**Eubacterium maltosivorans proteome during growth on glucose, lactate plus acetate, or H2/CO2**

Eubacterium maltosivorans is a human intestinal bacterium that can grow as a homoacetogen, fixing CO2 into acetate through the Wood–Ljungdahl pathway, and can also produce butyrate. Cells were grown in a basal medium with glucose, with lactate plus acetate, or with hydrogen and carbon dioxide as the energy source, then harvested in late exponential phase for whole-cell protein analysis. Lactate-utilizing gut bacteria typically oxidize lactate with a flavin-based lactate dehydrogenase and electron-transfer flavoprotein, and many couple this to butyrate formation.

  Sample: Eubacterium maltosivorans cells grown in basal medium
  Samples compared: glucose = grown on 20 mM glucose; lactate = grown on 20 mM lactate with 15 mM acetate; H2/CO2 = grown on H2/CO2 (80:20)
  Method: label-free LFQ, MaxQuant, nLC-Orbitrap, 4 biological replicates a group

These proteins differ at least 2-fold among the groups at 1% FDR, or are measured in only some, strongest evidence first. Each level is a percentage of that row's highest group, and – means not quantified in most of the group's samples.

QCT73571.1 (PTS glucose transporter subunit IIA): glucose = 100, lactate = <1, H2/CO2 = 22; QCT70179.1 (electron transfer flavoprotein subunit beta/FixA family protein): glucose = <1, lactate = 100, H2/CO2 = 2; QCT70774.1 (alpha/beta hydrolase): glucose = 2, lactate = 100, H2/CO2 = –; QCT70655.1 (class II fructose-bisphosphate aldolase): glucose = 3, lactate = 100, H2/CO2 = 3; QCT72529.1 (ABC transporter substrate-binding protein): glucose = 42, lactate = 100, H2/CO2 = 5; QCT70904.1 (3-isopropylmalate dehydratase small subunit): glucose = 100, lactate = 31, H2/CO2 = 7; QCT70902.1 (dihydroxy-acid dehydratase): glucose = 100, lactate = 50, H2/CO2 = 6; QCT72837.1 (triose-phosphate isomerase): glucose = 100, lactate = 22, H2/CO2 = 9; QCT71995.1 (bacteriocin): glucose = 100, lactate = 11, H2/CO2 = 22; QCT73531.1 (signal recognition particle protein): glucose = 15, lactate = 8, H2/CO2 = 100; QCT73255.1 (acetyl-CoA synthase subunit delta): glucose = 22, lactate = 100, H2/CO2 = 12.
QCT72643.1 (Asp23/Gls24 family envelope stress response protein): glucose = 8, lactate = 100, H2/CO2 = 52; QCT73670.1 (dihydroxyacetone kinase subunit DhaK): glucose = 100, lactate = 31, H2/CO2 = 11; QCT70648.1 (NAD(P)-dependent oxidoreductase): glucose = 10, lactate = 100, H2/CO2 = 9; QCT70743.1 (nickel ABC transporter, nickel/metallophore periplasmic binding protein): glucose = 60, lactate = 100, H2/CO2 = 10; QCT73393.1 (ATP-binding protein): glucose = 13, lactate = 38, H2/CO2 = 100; QCT71415.1 (PTS fructose transporter subunit IIC): glucose = 15, lactate = 13, H2/CO2 = 100; QCT69934.1 (cyclase family protein): glucose = 10, lactate = 100, H2/CO2 = –; QCT73396.1 (2-oxoglutarate oxidoreductase): glucose = 10, lactate = 67, H2/CO2 = 100; QCT73014.1 (alanine:cation symporter family protein): glucose = 56, lactate = 100, H2/CO2 = 12; QCT71883.1 (phosphoenolpyruvate hydrolase family protein): glucose = 13, lactate = 20, H2/CO2 = 100; QCT71241.1 (dihydroxyacetone kinase subunit DhaK): glucose = 44, lactate = 100, H2/CO2 = 9.
QCT71240.1 (dihydroxyacetone kinase subunit L): glucose = 22, lactate = 100, H2/CO2 = 12; QCT72618.1 (3-hydroxybutyryl-CoA dehydrogenase): glucose = 31, lactate = 100, H2/CO2 = 12; QCT72617.1 (enoyl-CoA hydratase): glucose = 40, lactate = 100, H2/CO2 = 14; QCT73117.1 (chaperonin GroEL): glucose = 64, lactate = 100, H2/CO2 = 15; QCT73260.1 (CO dehydrogenase/CO-methylating acetyl-CoA synthase complex subunit beta): glucose = 16, lactate = 100, H2/CO2 = 41; QCT72836.1 (phosphoglycerate kinase): glucose = 100, lactate = 34, H2/CO2 = 14; QCT71181.1 (xylulokinase): glucose = –, lactate = 16, H2/CO2 = 100; QCT71242.1 (glycerol kinase): glucose = 26, lactate = 100, H2/CO2 = 14; QCT73392.1 (Glu/Leu/Phe/Val dehydrogenase): glucose = 17, lactate = 72, H2/CO2 = 100; QCT72638.1 (zinc ABC transporter substrate-binding protein): glucose = 100, lactate = 14, H2/CO2 = 39; QCT72008.1 (methyltetrahydrofolate cobalamin methyltransferase): glucose = 17, lactate = 100, H2/CO2 = 24.
QCT73274.1 (50S ribosomal protein L1): glucose = 18, lactate = 22, H2/CO2 = 100; QCT70016.1 (hypothetical protein CPZ25_001390): glucose = 100, lactate = 17, H2/CO2 = 35; QCT73395.1 (3-methyl-2-oxobutanoate dehydrogenase subunit VorB): glucose = 18, lactate = 100, H2/CO2 = 89; QCT72495.1 (PTS-dependent dihydroxyacetone kinase phosphotransferase subunit DhaM): glucose = 100, lactate = 19, H2/CO2 = 29; QCT70879.1 (hypothetical protein CPZ25_005900): glucose = 100, lactate = 69, H2/CO2 = 15; QCT73398.1 (4-hydroxybutyrate--acetyl-CoA CoA transferase): glucose = 9, lactate = 96, H2/CO2 = 100; QCT72549.1 (hypothetical protein CPZ25_014835): glucose = 100, lactate = 40, H2/CO2 = 14; QCT73397.1 (2-oxoacid:ferredoxin oxidoreductase subunit gamma): glucose = 16, lactate = 88, H2/CO2 = 100; QCT71841.1 (Hsp20/alpha crystallin family protein): glucose = –, lactate = 14, H2/CO2 = 100; QCT72835.1 (type I glyceraldehyde-3-phosphate dehydrogenase): glucose = 100, lactate = 21, H2/CO2 = 79; QCT70907.1 (ketol-acid reductoisomerase): glucose = 100, lactate = 26, H2/CO2 = 14.
QCT71878.1 (glutamine synthetase type III): glucose = 100, lactate = 39, H2/CO2 = 21; QCT73256.1 (acetyl-CoA synthase subunit gamma): glucose = 17, lactate = 100, H2/CO2 = 26; QCT71246.1 (DUF1667 domain-containing protein): glucose = 22, lactate = 100, H2/CO2 = –; QCT69802.1 (ribulokinase): glucose = 22, lactate = 100, H2/CO2 = 18; QCT70654.1 (triose-phosphate isomerase): glucose = 19, lactate = 100, H2/CO2 = 23; QCT70010.1 (beta-ketoacyl-[acyl-carrier-protein] synthase II): glucose = 100, lactate = 22, H2/CO2 = 73; QCT72087.1 (phosphopyruvate hydratase): glucose = 100, lactate = 21, H2/CO2 = 17; QCT71444.1 (endolytic transglycosylase MltG): glucose = 29, lactate = 16, H2/CO2 = 100; QCT71870.1 (rubrerythrin family protein): glucose = 23, lactate = 100, H2/CO2 = 48; QCT71996.1 (ubiquinone biosynthesis protein COQ7): glucose = 100, lactate = 22, H2/CO2 = 28; QCT73257.1 (carbon monoxide dehydrogenase): glucose = 34, lactate = 100, H2/CO2 = 24.
QCT72007.1 (formate--tetrahydrofolate ligase): glucose = 100, lactate = 100, H2/CO2 = 25; QCT72628.1 (isoleucine--tRNA ligase): glucose = 100, lactate = 37, H2/CO2 = 21; QCT70138.1 (4Fe-4S dicluster domain-containing protein): glucose = 16, lactate = 100, H2/CO2 = 80; QCT72005.1 (bifunctional 5,10-methylenetetrahydrofolate dehydrogenase/5,10-methenyltetrahydrofolate cyclohydrolase): glucose = 76, lactate = 100, H2/CO2 = 26; QCT71317.1 (bifunctional phosphoribosylaminoimidazolecarboxamide formyltransferase/IMP cyclohydrolase PurH): glucose = 100, lactate = 57, H2/CO2 = 22; QCT72886.1 (GGGtGRT protein): glucose = 100, lactate = 39, H2/CO2 = 21; QCT72838.1 (2,3-bisphosphoglycerate-independent phosphoglycerate mutase): glucose = 100, lactate = 23, H2/CO2 = 45; QCT70058.1 (50S ribosomal protein L21): glucose = 25, lactate = 28, H2/CO2 = 100; QCT70903.1 (3-isopropylmalate dehydrogenase): glucose = 100, lactate = 36, H2/CO2 = 26; QCT72256.1 (DNA topoisomerase (ATP-hydrolyzing) subunit B): glucose = 32, lactate = 22, H2/CO2 = 100; QCT73013.1 (serine hydroxymethyltransferase): glucose = 77, lactate = 100, H2/CO2 = 26.
QCT72857.1 (rubrerythrin family protein): glucose = 68, lactate = 100, H2/CO2 = 23; QCT70079.1 (amino acid ABC transporter substrate-binding protein): glucose = 100, lactate = 27, H2/CO2 = 33; QCT70905.1 (3-isopropylmalate dehydratase large subunit): glucose = 100, lactate = 44, H2/CO2 = 27; QCT72866.1 (pyruvate carboxylase): glucose = 100, lactate = 29, H2/CO2 = 97; QCT70608.1 (hypothetical protein CPZ25_004470): glucose = 68, lactate = 100, H2/CO2 = 29; QCT71714.1 (30S ribosomal protein S13): glucose = 70, lactate = 100, H2/CO2 = 28; QCT72616.1 (acetyl-CoA C-acetyltransferase): glucose = 89, lactate = 100, H2/CO2 = 27; QCT71737.1 (50S ribosomal protein L23): glucose = 27, lactate = 47, H2/CO2 = 100; QCT69940.1 (isocitrate/isopropylmalate dehydrogenase family protein): glucose = 100, lactate = 30, H2/CO2 = 48; QCT73384.1 (fructose bisphosphate aldolase): glucose = 29, lactate = 100, H2/CO2 = 96; QCT71231.1 (6-phosphofructokinase): glucose = 100, lactate = 31, H2/CO2 = 49.
QCT73644.1 (cobalamin-binding protein): glucose = 75, lactate = 100, H2/CO2 = 29; QCT73239.1 (ABC transporter substrate-binding protein): glucose = 39, lactate = 100, H2/CO2 = 29; QCT73394.1 (4Fe-4S dicluster domain-containing protein): glucose = 29, lactate = 100, H2/CO2 = –; QCT71802.1 (transketolase): glucose = 100, lactate = 61, H2/CO2 = 29; QCT73276.1 (50S ribosomal protein L7/L12): glucose = 79, lactate = 100, H2/CO2 = 32; QCT71147.1 (thymidylate synthase (FAD)): glucose = 65, lactate = 35, H2/CO2 = 100; QCT70086.1 (pyruvate, phosphate dikinase): glucose = 100, lactate = 96, H2/CO2 = 36; QCT73081.1 (glutamate decarboxylase): glucose = 40, lactate = 100, H2/CO2 = 54; QCT72231.1 (pyridoxal 5-phosphate synthase lyase subunit PdxS): glucose = 100, lactate = –, H2/CO2 = 39; QCT71603.1 (aconitate hydratase): glucose = 51, lactate = 100, H2/CO2 = –; QCT70917.1 (flavodoxin): glucose = 100, lactate = –, H2/CO2 = 46.
QCT72447.1 (peroxiredoxin): glucose = 100, lactate = –, H2/CO2 = 67; QCT72448.1 (FAD-binding protein): glucose = 100, lactate = –, H2/CO2 = 75; QCT70920.1 (DUF1490 domain-containing protein): glucose = 100, lactate = –, H2/CO2 = –; QCT70919.1 (ferrous iron transport protein A): glucose = 100, lactate = –, H2/CO2 = –.

On glucose, the PTS glucose transporter and glycolytic enzymes such as triose-phosphate isomerase, phosphoglycerate kinase and enolase reach their highest levels. On lactate plus acetate, the electron transfer flavoprotein, the butyrate-pathway enzymes 3-hydroxybutyryl-CoA dehydrogenase and enoyl-CoA hydratase, and subunits of the CO dehydrogenase/acetyl-CoA synthase complex peak. Far fewer proteins were quantified in H2/CO2-grown cells, so a protein not detected in that group may simply have fallen below detection.